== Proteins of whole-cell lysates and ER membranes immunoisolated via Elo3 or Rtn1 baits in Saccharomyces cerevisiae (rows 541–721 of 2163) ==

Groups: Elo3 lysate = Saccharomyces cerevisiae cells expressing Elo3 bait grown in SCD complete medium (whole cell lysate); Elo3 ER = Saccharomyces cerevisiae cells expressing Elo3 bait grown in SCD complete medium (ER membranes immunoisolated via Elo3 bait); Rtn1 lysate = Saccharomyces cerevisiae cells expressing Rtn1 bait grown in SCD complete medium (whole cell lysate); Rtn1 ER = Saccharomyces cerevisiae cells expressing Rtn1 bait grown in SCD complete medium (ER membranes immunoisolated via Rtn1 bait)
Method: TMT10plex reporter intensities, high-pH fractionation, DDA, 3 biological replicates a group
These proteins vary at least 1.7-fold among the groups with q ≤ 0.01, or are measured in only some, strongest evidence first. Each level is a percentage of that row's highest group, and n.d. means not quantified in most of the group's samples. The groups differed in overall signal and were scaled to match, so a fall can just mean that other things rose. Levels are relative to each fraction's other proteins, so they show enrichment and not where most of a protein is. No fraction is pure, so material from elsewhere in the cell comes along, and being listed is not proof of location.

RIB3 (3,4-dihydroxy-2-butanone 4-phosphate synthase): Elo3 lysate = 100, Elo3 ER = 6, Rtn1 lysate = 97, Rtn1 ER = 8; SOD2 (Superoxide dismutase [Mn], mitochondrial): Elo3 lysate = 100, Elo3 ER = 7, Rtn1 lysate = 89, Rtn1 ER = 7; NPL3 (Serine/arginine (SR)-type shuttling mRNA binding protein NPL3): Elo3 lysate = 100, Elo3 ER = 11, Rtn1 lysate = 91, Rtn1 ER = 12; PEX22 (Peroxisome assembly protein 22): Elo3 lysate = 8, Elo3 ER = 100, Rtn1 lysate = 8, Rtn1 ER = 91; PHO8 (Repressible alkaline phosphatase): Elo3 lysate = 8, Elo3 ER = 100, Rtn1 lysate = 8, Rtn1 ER = 85; FBA1 (Fructose-bisphosphate aldolase): Elo3 lysate = 100, Elo3 ER = 11, Rtn1 lysate = 91, Rtn1 ER = 9; MRL1 (Mannose 6-phosphate receptor-like protein 1): Elo3 lysate = 7, Elo3 ER = 100, Rtn1 lysate = 8, Rtn1 ER = 95; SSO1 (Protein SSO1): Elo3 lysate = 8, Elo3 ER = 100, Rtn1 lysate = 8, Rtn1 ER = 98; HRP1 (Nuclear polyadenylated RNA-binding protein 4): Elo3 lysate = 100, Elo3 ER = 10, Rtn1 lysate = 99, Rtn1 ER = 8; BXI1 (Bax inhibitor 1): Elo3 lysate = 7, Elo3 ER = 100, Rtn1 lysate = 9, Rtn1 ER = 70; YGL114W (Putative oligopeptide transporter YGL114W): Elo3 lysate = 10, Elo3 ER = 100, Rtn1 lysate = 10, Rtn1 ER = 81; SRF1 (Regulator of phospholipase D SRF1): Elo3 lysate = 7, Elo3 ER = 100, Rtn1 lysate = 8, Rtn1 ER = 93; SMF3 (Iron transporter SMF3): Elo3 lysate = 8, Elo3 ER = 100, Rtn1 lysate = 7, Rtn1 ER = 78; YPI1 (Type 1 phosphatases regulator YPI1): Elo3 lysate = 100, Elo3 ER = 5, Rtn1 lysate = 89, Rtn1 ER = 5; RPS29B (Small ribosomal subunit protein uS14B): Elo3 lysate = 100, Elo3 ER = 13, Rtn1 lysate = 86, Rtn1 ER = 5; DPH5 (Diphthine methyl ester synthase): Elo3 lysate = 100, Elo3 ER = 10, Rtn1 lysate = 96, Rtn1 ER = 10; DFG5 (Mannan endo-1,6-alpha-mannosidase DFG5): Elo3 lysate = 9, Elo3 ER = 100, Rtn1 lysate = 9, Rtn1 ER = 85; AIM44 (Altered inheritance of mitochondria protein 44): Elo3 lysate = 10, Elo3 ER = 87, Rtn1 lysate = 10, Rtn1 ER = 100; IZH3 (ADIPOR-like receptor IZH3): Elo3 lysate = 9, Elo3 ER = 93, Rtn1 lysate = 10, Rtn1 ER = 100; ALD6 (Magnesium-activated aldehyde dehydrogenase, cytosolic): Elo3 lysate = 100, Elo3 ER = 13, Rtn1 lysate = 95, Rtn1 ER = 10; STE2 (Pheromone alpha factor receptor): Elo3 lysate = 8, Elo3 ER = 84, Rtn1 lysate = 8, Rtn1 ER = 100; YPT32 (GTP-binding protein YPT32/YPT11): Elo3 lysate = 10, Elo3 ER = 100, Rtn1 lysate = 10, Rtn1 ER = 89; IPT1 (Inositolphosphotransferase 1): Elo3 lysate = 9, Elo3 ER = 100, Rtn1 lysate = 9, Rtn1 ER = 93.
CHZ1 (Histone H2A.Z-specific chaperone CHZ1): Elo3 lysate = 100, Elo3 ER = 10, Rtn1 lysate = 80, Rtn1 ER = 8; SEC4 (Ras-related protein SEC4): Elo3 lysate = 9, Elo3 ER = 100, Rtn1 lysate = 9, Rtn1 ER = 85; VPS62 (Vacuolar protein sorting-associated protein 62): Elo3 lysate = 6, Elo3 ER = 100, Rtn1 lysate = 7, Rtn1 ER = 83; YEH2 (Sterol esterase 2): Elo3 lysate = 9, Elo3 ER = 100, Rtn1 lysate = 9, Rtn1 ER = 92; SES1 (Serine--tRNA ligase, cytoplasmic): Elo3 lysate = 100, Elo3 ER = 12, Rtn1 lysate = 100, Rtn1 ER = 13; PEX10 (Peroxisome biogenesis factor 10): Elo3 lysate = 9, Elo3 ER = 98, Rtn1 lysate = 10, Rtn1 ER = 100; SSO2 (Protein SSO2): Elo3 lysate = 6, Elo3 ER = 100, Rtn1 lysate = 7, Rtn1 ER = 88; GLD1 (Golgi/endosome-localized DSC protein 1): Elo3 lysate = 9, Elo3 ER = 100, Rtn1 lysate = 10, Rtn1 ER = 98; YIP4 (Protein YIP4): Elo3 lysate = 10, Elo3 ER = 100, Rtn1 lysate = 10, Rtn1 ER = 96; GET2 (Golgi to ER traffic protein 2): Elo3 lysate = 13, Elo3 ER = 90, Rtn1 lysate = 13, Rtn1 ER = 100; YCK3 (Casein kinase I homolog 3): Elo3 lysate = 10, Elo3 ER = 100, Rtn1 lysate = 10, Rtn1 ER = 88; NCE102 (Non-classical export protein 2): Elo3 lysate = 9, Elo3 ER = 100, Rtn1 lysate = 9, Rtn1 ER = 93; SNG1 (Nitrosoguanidine resistance protein SNG1): Elo3 lysate = 10, Elo3 ER = 100, Rtn1 lysate = 10, Rtn1 ER = 97; YKL063C (Uncharacterized protein YKL063C): Elo3 lysate = 7, Elo3 ER = 100, Rtn1 lysate = 7, Rtn1 ER = 96; KEX1 (Pheromone-processing carboxypeptidase KEX1): Elo3 lysate = 9, Elo3 ER = 95, Rtn1 lysate = 9, Rtn1 ER = 100; PET123 (Small ribosomal subunit protein mS26): Elo3 lysate = 100, Elo3 ER = 9, Rtn1 lysate = 97, Rtn1 ER = 11; ATG9 (Autophagy-related protein 9): Elo3 lysate = 11, Elo3 ER = 100, Rtn1 lysate = 12, Rtn1 ER = 97; YLR326W (Uncharacterized membrane protein YLR326W): Elo3 lysate = 8, Elo3 ER = 100, Rtn1 lysate = 8, Rtn1 ER = 95; HOM2 (Aspartate-semialdehyde dehydrogenase): Elo3 lysate = 100, Elo3 ER = 12, Rtn1 lysate = 93, Rtn1 ER = 10; ATG33 (Autophagy-related protein 33): Elo3 lysate = 12, Elo3 ER = 100, Rtn1 lysate = 13, Rtn1 ER = 100; PGI1 (Glucose-6-phosphate isomerase): Elo3 lysate = 100, Elo3 ER = 10, Rtn1 lysate = 95, Rtn1 ER = 8; CSC1 (Calcium permeable stress-gated cation channel 1): Elo3 lysate = 10, Elo3 ER = 100, Rtn1 lysate = 10, Rtn1 ER = 77; MSC7 (Putative aldehyde dehydrogenase-like protein YHR039C): Elo3 lysate = 7, Elo3 ER = 100, Rtn1 lysate = 7, Rtn1 ER = 89.
VTC1 (Vacuolar transporter chaperone complex subunit 1): Elo3 lysate = 8, Elo3 ER = 100, Rtn1 lysate = 9, Rtn1 ER = 94; AVT7 (Vacuolar amino acid transporter 7): Elo3 lysate = 10, Elo3 ER = 100, Rtn1 lysate = 10, Rtn1 ER = 79; TAT1 (Valine/tyrosine/tryptophan amino-acid permease 1): Elo3 lysate = 8, Elo3 ER = 100, Rtn1 lysate = 9, Rtn1 ER = 97; ITR2 (Myo-inositol transporter 2): Elo3 lysate = 9, Elo3 ER = 100, Rtn1 lysate = 8, Rtn1 ER = 84; HXT3 (Low-affinity glucose transporter HXT3): Elo3 lysate = 8, Elo3 ER = 100, Rtn1 lysate = 8, Rtn1 ER = 96; VTC2 (Vacuolar transporter chaperone complex subunit 2): Elo3 lysate = 12, Elo3 ER = 100, Rtn1 lysate = 12, Rtn1 ER = 97; YPT31 (GTP-binding protein YPT31/YPT8): Elo3 lysate = 8, Elo3 ER = 100, Rtn1 lysate = 9, Rtn1 ER = 85; YOL107W (Transmembrane protein 115 homolog): Elo3 lysate = 10, Elo3 ER = 100, Rtn1 lysate = 9, Rtn1 ER = 98; EOS1 (N-glycosylation protein EOS1): Elo3 lysate = 9, Elo3 ER = 100, Rtn1 lysate = 5, Rtn1 ER = 96; TSA1 (Peroxiredoxin TSA1): Elo3 lysate = 100, Elo3 ER = 9, Rtn1 lysate = 91, Rtn1 ER = 8; HPT1 (Hypoxanthine-guanine phosphoribosyltransferase): Elo3 lysate = 100, Elo3 ER = 4, Rtn1 lysate = 91, Rtn1 ER = 6; TPO3 (Polyamine transporter 3): Elo3 lysate = 5, Elo3 ER = 99, Rtn1 lysate = 5, Rtn1 ER = 100; BUD20 (Bud site selection protein 20): Elo3 lysate = 97, Elo3 ER = 13, Rtn1 lysate = 100, Rtn1 ER = 10; UFE1 (Syntaxin UFE1): Elo3 lysate = 11, Elo3 ER = 100, Rtn1 lysate = 10, Rtn1 ER = 95; ARA1 (D-arabinose dehydrogenase [NAD(P)+] heavy chain): Elo3 lysate = 100, Elo3 ER = 12, Rtn1 lysate = 94, Rtn1 ER = 11; AIM20 (Altered inheritance of mitochondria protein 20): Elo3 lysate = 9, Elo3 ER = 100, Rtn1 lysate = 9, Rtn1 ER = 99; PMA1 (Plasma membrane ATPase 1): Elo3 lysate = 8, Elo3 ER = 100, Rtn1 lysate = 8, Rtn1 ER = 94; YPT10 (GTP-binding protein YPT10): Elo3 lysate = 10, Elo3 ER = 100, Rtn1 lysate = 10, Rtn1 ER = 89; YPT1 (GTP-binding protein YPT1): Elo3 lysate = 10, Elo3 ER = 100, Rtn1 lysate = 10, Rtn1 ER = 84; SHM2 (Serine hydroxymethyltransferase, cytosolic): Elo3 lysate = 100, Elo3 ER = 12, Rtn1 lysate = 93, Rtn1 ER = 13; EGD2 (Nascent polypeptide-associated complex subunit alpha): Elo3 lysate = 100, Elo3 ER = 13, Rtn1 lysate = 85, Rtn1 ER = 16; ENV7 (Serine/threonine-protein kinase ENV7): Elo3 lysate = 10, Elo3 ER = 100, Rtn1 lysate = 11, Rtn1 ER = 81; CRZ1 (Transcriptional regulator CRZ1): Elo3 lysate = 100, Elo3 ER = 4, Rtn1 lysate = 100, Rtn1 ER = 5.
SNQ2 (Protein SNQ2): Elo3 lysate = 8, Elo3 ER = 100, Rtn1 lysate = 8, Rtn1 ER = 91; GNA1 (Glucosamine 6-phosphate N-acetyltransferase): Elo3 lysate = 99, Elo3 ER = 6, Rtn1 lysate = 100, Rtn1 ER = 7; ARO2 (Chorismate synthase ARO2): Elo3 lysate = 100, Elo3 ER = 13, Rtn1 lysate = 100, Rtn1 ER = 14; ALG13 (UDP-N-acetylglucosamine transferase subunit ALG13): Elo3 lysate = 11, Elo3 ER = 100, Rtn1 lysate = 7, Rtn1 ER = 91; TRM82 (tRNA (guanine-N(7)-)-methyltransferase non-catalytic subunit TRM82): Elo3 lysate = 100, Elo3 ER = 11, Rtn1 lysate = 99, Rtn1 ER = 18; MDL1 (ATP-dependent permease MDL1, mitochondrial): Elo3 lysate = 13, Elo3 ER = 100, Rtn1 lysate = 15, Rtn1 ER = 100; RPB4 (DNA-directed RNA polymerase II subunit RPB4): Elo3 lysate = 100, Elo3 ER = 8, Rtn1 lysate = 91, Rtn1 ER = 10; IPP1 (Inorganic pyrophosphatase): Elo3 lysate = 100, Elo3 ER = 16, Rtn1 lysate = 95, Rtn1 ER = 14; ARO3 (Phospho-2-dehydro-3-deoxyheptonate aldolase, phenylalanine-inhibited): Elo3 lysate = 100, Elo3 ER = 10, Rtn1 lysate = 94, Rtn1 ER = 10; ZWF1 (Glucose-6-phosphate 1-dehydrogenase): Elo3 lysate = 100, Elo3 ER = 12, Rtn1 lysate = 96, Rtn1 ER = 10; HMO1 (High mobility group protein 1): Elo3 lysate = 100, Elo3 ER = 10, Rtn1 lysate = 90, Rtn1 ER = 14; FLC3 (Putative flavin carrier protein 3): Elo3 lysate = 13, Elo3 ER = 100, Rtn1 lysate = 13, Rtn1 ER = 93; ARO8 (Aromatic/aminoadipate aminotransferase 1): Elo3 lysate = 100, Elo3 ER = 17, Rtn1 lysate = 100, Rtn1 ER = 12; OST1 (Dolichyl-diphosphooligosaccharide--protein glycosyltransferase subunit 1): Elo3 lysate = 9, Elo3 ER = 100, Rtn1 lysate = 7, Rtn1 ER = 78; MCH1 (Probable transporter MCH1): Elo3 lysate = 11, Elo3 ER = 100, Rtn1 lysate = 11, Rtn1 ER = 76; TOS7 (Uncharacterized membrane protein TOS7): Elo3 lysate = 9, Elo3 ER = 100, Rtn1 lysate = 9, Rtn1 ER = 99; RPL19A (Large ribosomal subunit protein eL19A): Elo3 lysate = 9, Elo3 ER = 74, Rtn1 lysate = 8, Rtn1 ER = 100; RPC10 (DNA-directed RNA polymerases I, II, and III subunit RPABC4): Elo3 lysate = 100, Elo3 ER = 9, Rtn1 lysate = 94, Rtn1 ER = 17; YLR257W (Uncharacterized protein YLR257W): Elo3 lysate = 100, Elo3 ER = 7, Rtn1 lysate = 94, Rtn1 ER = 10; TFS1 (Carboxypeptidase Y inhibitor): Elo3 lysate = 100, Elo3 ER = 13, Rtn1 lysate = 85, Rtn1 ER = 2; FMP45 (SUR7 family protein FMP45): Elo3 lysate = 9, Elo3 ER = 100, Rtn1 lysate = 9, Rtn1 ER = 88; ADE8 (Phosphoribosylglycinamide formyltransferase): Elo3 lysate = 100, Elo3 ER = 6, Rtn1 lysate = 95, Rtn1 ER = 15; HCR1 (Eukaryotic translation initiation factor 3 subunit J): Elo3 lysate = 100, Elo3 ER = 16, Rtn1 lysate = 75, Rtn1 ER = 10.
EBP2 (rRNA-processing protein EBP2): Elo3 lysate = 94, Elo3 ER = 13, Rtn1 lysate = 100, Rtn1 ER = 12; SSH4 (Protein SSH4): Elo3 lysate = 10, Elo3 ER = 100, Rtn1 lysate = 11, Rtn1 ER = 84; PTR2 (Peptide transporter PTR2): Elo3 lysate = 8, Elo3 ER = 100, Rtn1 lysate = 8, Rtn1 ER = 86; TOM71 (Protein TOM71): Elo3 lysate = 11, Elo3 ER = 100, Rtn1 lysate = 12, Rtn1 ER = 90; YPQ1 (Vacuolar lysine transporter YPQ1): Elo3 lysate = 10, Elo3 ER = 100, Rtn1 lysate = 10, Rtn1 ER = 80; WSC2 (Cell wall integrity and stress response component 2): Elo3 lysate = 8, Elo3 ER = 100, Rtn1 lysate = 8, Rtn1 ER = 94; FTR1 (Plasma membrane iron permease): Elo3 lysate = 9, Elo3 ER = 100, Rtn1 lysate = 9, Rtn1 ER = 96; UBP1 (Ubiquitin carboxyl-terminal hydrolase 1): Elo3 lysate = 13, Elo3 ER = 100, Rtn1 lysate = 13, Rtn1 ER = 91; GND1 (6-phosphogluconate dehydrogenase, decarboxylating 1): Elo3 lysate = 100, Elo3 ER = 10, Rtn1 lysate = 92, Rtn1 ER = 9; ERV2 (FAD-linked sulfhydryl oxidase ERV2): Elo3 lysate = 12, Elo3 ER = 100, Rtn1 lysate = 12, Rtn1 ER = 86; CUE5 (Ubiquitin-binding protein CUE5): Elo3 lysate = 100, Elo3 ER = 13, Rtn1 lysate = 93, Rtn1 ER = 15; HSP60 (Heat shock protein 60, mitochondrial): Elo3 lysate = 100, Elo3 ER = 14, Rtn1 lysate = 89, Rtn1 ER = 17; CUP1-1 (Copper metallothionein 1-1): Elo3 lysate = 75, Elo3 ER = 12, Rtn1 lysate = 100, Rtn1 ER = 10; ENO1 (Enolase 1): Elo3 lysate = 100, Elo3 ER = 15, Rtn1 lysate = 88, Rtn1 ER = 11; ADE16 (Bifunctional purine biosynthesis protein ADE16): Elo3 lysate = 100, Elo3 ER = 11, Rtn1 lysate = 97, Rtn1 ER = 14; FRD1 (Fumarate reductase 1): Elo3 lysate = 100, Elo3 ER = 11, Rtn1 lysate = 93, Rtn1 ER = 13; FOX2 (Peroxisomal hydratase-dehydrogenase-epimerase): Elo3 lysate = 12, Elo3 ER = 79, Rtn1 lysate = 11, Rtn1 ER = 100; ARI1 (NADPH-dependent aldehyde reductase ARI1): Elo3 lysate = 98, Elo3 ER = 8, Rtn1 lysate = 100, Rtn1 ER = 14; AXL2 (Axial budding pattern protein 2): Elo3 lysate = 8, Elo3 ER = 76, Rtn1 lysate = 9, Rtn1 ER = 100; DUG1 (Cys-Gly metallodipeptidase DUG1): Elo3 lysate = 100, Elo3 ER = 12, Rtn1 lysate = 91, Rtn1 ER = 13; BNA4 (Kynurenine 3-monooxygenase): Elo3 lysate = 12, Elo3 ER = 96, Rtn1 lysate = 12, Rtn1 ER = 100; YER034W (Uncharacterized protein YER034W): Elo3 lysate = 100, Elo3 ER = 16, Rtn1 lysate = 99, Rtn1 ER = 9; YOS9 (Protein OS-9 homolog): Elo3 lysate = 12, Elo3 ER = 100, Rtn1 lysate = 11, Rtn1 ER = 95.
LSC2 (Succinate--CoA ligase [ADP-forming] subunit beta, mitochondrial): Elo3 lysate = 100, Elo3 ER = 14, Rtn1 lysate = 94, Rtn1 ER = 18; NBR9 (Endonuclease NBR9): Elo3 lysate = 9, Elo3 ER = 100, Rtn1 lysate = 8, Rtn1 ER = 94; QDR2 (Quinidine resistance protein 2): Elo3 lysate = 10, Elo3 ER = 100, Rtn1 lysate = 12, Rtn1 ER = 75; GPR1 (G protein-coupled receptor GPR1): Elo3 lysate = 13, Elo3 ER = 100, Rtn1 lysate = 11, Rtn1 ER = 89; PDR5 (Pleiotropic ABC efflux transporter of multiple drugs): Elo3 lysate = 9, Elo3 ER = 100, Rtn1 lysate = 10, Rtn1 ER = 94; PDR12 (ATP-dependent permease PDR12): Elo3 lysate = 9, Elo3 ER = 100, Rtn1 lysate = 10, Rtn1 ER = 99; RPA12 (DNA-directed RNA polymerase I subunit RPA12): Elo3 lysate = 96, Elo3 ER = 11, Rtn1 lysate = 100, Rtn1 ER = 15; FRS2 (Phenylalanine--tRNA ligase alpha subunit): Elo3 lysate = 100, Elo3 ER = 14, Rtn1 lysate = 96, Rtn1 ER = 12; TOM20 (Mitochondrial import receptor subunit TOM20): Elo3 lysate = 13, Elo3 ER = 100, Rtn1 lysate = 11, Rtn1 ER = 89; PSA1 (Mannose-1-phosphate guanyltransferase): Elo3 lysate = 100, Elo3 ER = 12, Rtn1 lysate = 87, Rtn1 ER = 14; YPS7 (Aspartic proteinase yapsin-7): Elo3 lysate = 9, Elo3 ER = 76, Rtn1 lysate = 10, Rtn1 ER = 100; PEX11 (Peroxisomal membrane protein PMP27): Elo3 lysate = 11, Elo3 ER = 91, Rtn1 lysate = 10, Rtn1 ER = 100; RPL25 (Large ribosomal subunit protein uL23): Elo3 lysate = 100, Elo3 ER = 13, Rtn1 lysate = 99, Rtn1 ER = 14; TOM22 (Mitochondrial import receptor subunit TOM22): Elo3 lysate = 12, Elo3 ER = 100, Rtn1 lysate = 12, Rtn1 ER = 90; ESS1 (Peptidyl-prolyl cis-trans isomerase ESS1): Elo3 lysate = 98, Elo3 ER = 15, Rtn1 lysate = 100, Rtn1 ER = 16; KAR1 (Cell division control protein KAR1): Elo3 lysate = 14, Elo3 ER = 100, Rtn1 lysate = 13, Rtn1 ER = 60; SED5 (Integral membrane protein SED5): Elo3 lysate = 11, Elo3 ER = 99, Rtn1 lysate = 11, Rtn1 ER = 100; ALO1 (D-arabinono-1,4-lactone oxidase): Elo3 lysate = 12, Elo3 ER = 97, Rtn1 lysate = 12, Rtn1 ER = 100; VHT1 (Vitamin H transporter): Elo3 lysate = 11, Elo3 ER = 100, Rtn1 lysate = 10, Rtn1 ER = 83; HMX1 (Heme-binding protein HMX1): Elo3 lysate = 10, Elo3 ER = 100, Rtn1 lysate = 10, Rtn1 ER = 89; YNL134C (Uncharacterized protein YNL134C): Elo3 lysate = 100, Elo3 ER = 10, Rtn1 lysate = 99, Rtn1 ER = 11; LHP1 (La protein homolog): Elo3 lysate = 100, Elo3 ER = 8, Rtn1 lysate = 99, Rtn1 ER = 6; YRO2 (Protein YRO2): Elo3 lysate = 9, Elo3 ER = 100, Rtn1 lysate = 8, Rtn1 ER = 95.
ITR1 (Myo-inositol transporter 1): Elo3 lysate = 9, Elo3 ER = 100, Rtn1 lysate = 9, Rtn1 ER = 89; SEC53 (Phosphomannomutase): Elo3 lysate = 100, Elo3 ER = 12, Rtn1 lysate = 89, Rtn1 ER = 15; YOL075C (Uncharacterized ABC transporter ATP-binding protein/permease YOL075C): Elo3 lysate = 15, Elo3 ER = 100, Rtn1 lysate = 14, Rtn1 ER = 100; HFD1 (Fatty aldehyde dehydrogenase HFD1): Elo3 lysate = 12, Elo3 ER = 100, Rtn1 lysate = 12, Rtn1 ER = 99; YDL124W (NADPH-dependent alpha-keto amide reductase): Elo3 lysate = 100, Elo3 ER = 12, Rtn1 lysate = 93, Rtn1 ER = 14; YAP1 (AP-1-like transcription factor YAP1): Elo3 lysate = 95, Elo3 ER = 11, Rtn1 lysate = 100, Rtn1 ER = 19; UBX3 (UBX domain-containing protein 3): Elo3 lysate = 13, Elo3 ER = 100, Rtn1 lysate = 12, Rtn1 ER = 90; CBF1 (Centromere-binding protein 1): Elo3 lysate = 89, Elo3 ER = 11, Rtn1 lysate = 100, Rtn1 ER = 7; NHP10 (Non-histone protein 10): Elo3 lysate = 100, Elo3 ER = 11, Rtn1 lysate = 70, Rtn1 ER = 9; GAA1 (GPI transamidase component GAA1): Elo3 lysate = 13, Elo3 ER = 100, Rtn1 lysate = 13, Rtn1 ER = 88; VNX1 (Low affinity vacuolar monovalent cation/H(+) antiporter): Elo3 lysate = 16, Elo3 ER = 93, Rtn1 lysate = 16, Rtn1 ER = 100; HIS7 (Imidazole glycerol phosphate synthase hisHF): Elo3 lysate = 100, Elo3 ER = 11, Rtn1 lysate = 100, Rtn1 ER = 11; MGE1 (GrpE protein homolog, mitochondrial): Elo3 lysate = 100, Elo3 ER = 10, Rtn1 lysate = 79, Rtn1 ER = 14; SER2 (Phosphoserine phosphatase): Elo3 lysate = 100, Elo3 ER = 11, Rtn1 lysate = 93, Rtn1 ER = 14; RPL30 (Large ribosomal subunit protein eL30): Elo3 lysate = 100, Elo3 ER = 9, Rtn1 lysate = 97, Rtn1 ER = 11; SAH1 (Adenosylhomocysteinase): Elo3 lysate = 100, Elo3 ER = 14, Rtn1 lysate = 94, Rtn1 ER = 16; RPL11A (Large ribosomal subunit protein uL5A): Elo3 lysate = 100, Elo3 ER = 10, Rtn1 lysate = 100, Rtn1 ER = 12; YPR1 (Aldehyde reductase YPR1): Elo3 lysate = 100, Elo3 ER = 7, Rtn1 lysate = 96, Rtn1 ER = 12; YLR413W (Cell membrane protein YLR413W): Elo3 lysate = 10, Elo3 ER = 100, Rtn1 lysate = 9, Rtn1 ER = 95; MPD2 (Protein disulfide isomerase MPD2): Elo3 lysate = 15, Elo3 ER = 100, Rtn1 lysate = 14, Rtn1 ER = 88; PTC7 (Protein phosphatase 2C homolog 7, mitochondrial): Elo3 lysate = 13, Elo3 ER = 100, Rtn1 lysate = 14, Rtn1 ER = 93; NCL1 (Multisite-specific tRNA:(cytosine-C(5))-methyltransferase): Elo3 lysate = 100, Elo3 ER = 13, Rtn1 lysate = 97, Rtn1 ER = 17; YFR016C (Uncharacterized protein YFR016C): Elo3 lysate = 100, Elo3 ER = 17, Rtn1 lysate = 93, Rtn1 ER = 14.
CDC19 (Pyruvate kinase 1): Elo3 lysate = 100, Elo3 ER = 15, Rtn1 lysate = 94, Rtn1 ER = 18; TRM11 (tRNA (guanine(10)-N(2))-methyltransferase): Elo3 lysate = 93, Elo3 ER = 9, Rtn1 lysate = 100, Rtn1 ER = 9; PER33 (Pore and endoplasmic reticulum protein of 33 kDa): Elo3 lysate = 13, Elo3 ER = 96, Rtn1 lysate = 13, Rtn1 ER = 100; ILV5 (Ketol-acid reductoisomerase, mitochondrial): Elo3 lysate = 100, Elo3 ER = 13, Rtn1 lysate = 95, Rtn1 ER = 14; VAM3 (Syntaxin VAM3): Elo3 lysate = 14, Elo3 ER = 84, Rtn1 lysate = 15, Rtn1 ER = 100; CHO1 (CDP-diacylglycerol--serine O-phosphatidyltransferase): Elo3 lysate = 14, Elo3 ER = 100, Rtn1 lysate = 12, Rtn1 ER = 71; COQ2 (4-hydroxybenzoate polyprenyltransferase, mitochondrial): Elo3 lysate = 13, Elo3 ER = 100, Rtn1 lysate = 13, Rtn1 ER = 98; RPS18A (Small ribosomal subunit protein uS13A): Elo3 lysate = 16, Elo3 ER = 83, Rtn1 lysate = 12, Rtn1 ER = 100; REB1 (DNA-binding protein REB1): Elo3 lysate = 100, Elo3 ER = 14, Rtn1 lysate = 99, Rtn1 ER = 14; ERG20 (Farnesyl pyrophosphate synthase): Elo3 lysate = 100, Elo3 ER = 7, Rtn1 lysate = 91, Rtn1 ER = 10; DIC1 (Mitochondrial dicarboxylate transporter): Elo3 lysate = 13, Elo3 ER = 100, Rtn1 lysate = 14, Rtn1 ER = 98; BFR1 (Nuclear segregation protein BFR1): Elo3 lysate = 100, Elo3 ER = 18, Rtn1 lysate = 97, Rtn1 ER = 15; GRS1 (Glycine--tRNA ligase 1, mitochondrial): Elo3 lysate = 100, Elo3 ER = 18, Rtn1 lysate = 95, Rtn1 ER = 14; VAC8 (Vacuolar protein 8): Elo3 lysate = 12, Elo3 ER = 100, Rtn1 lysate = 12, Rtn1 ER = 74; TMA16 (Translation machinery-associated protein 16): Elo3 lysate = 99, Elo3 ER = 6, Rtn1 lysate = 100, Rtn1 ER = 11; ENV9 (Probable oxidoreductase ENV9): Elo3 lysate = 14, Elo3 ER = 88, Rtn1 lysate = 16, Rtn1 ER = 100; RPL34B (Large ribosomal subunit protein eL34B): Elo3 lysate = 100, Elo3 ER = 13, Rtn1 lysate = 94, Rtn1 ER = 12; YRF1-1 (Y' element ATP-dependent helicase protein 1 copy 1): Elo3 lysate = 10, Elo3 ER = 45, Rtn1 lysate = 14, Rtn1 ER = 100; FCY1 (Cytosine deaminase): Elo3 lysate = 95, Elo3 ER = 12, Rtn1 lysate = 100, Rtn1 ER = 16; YPT6 (GTP-binding protein YPT6): Elo3 lysate = 11, Elo3 ER = 100, Rtn1 lysate = 10, Rtn1 ER = 87.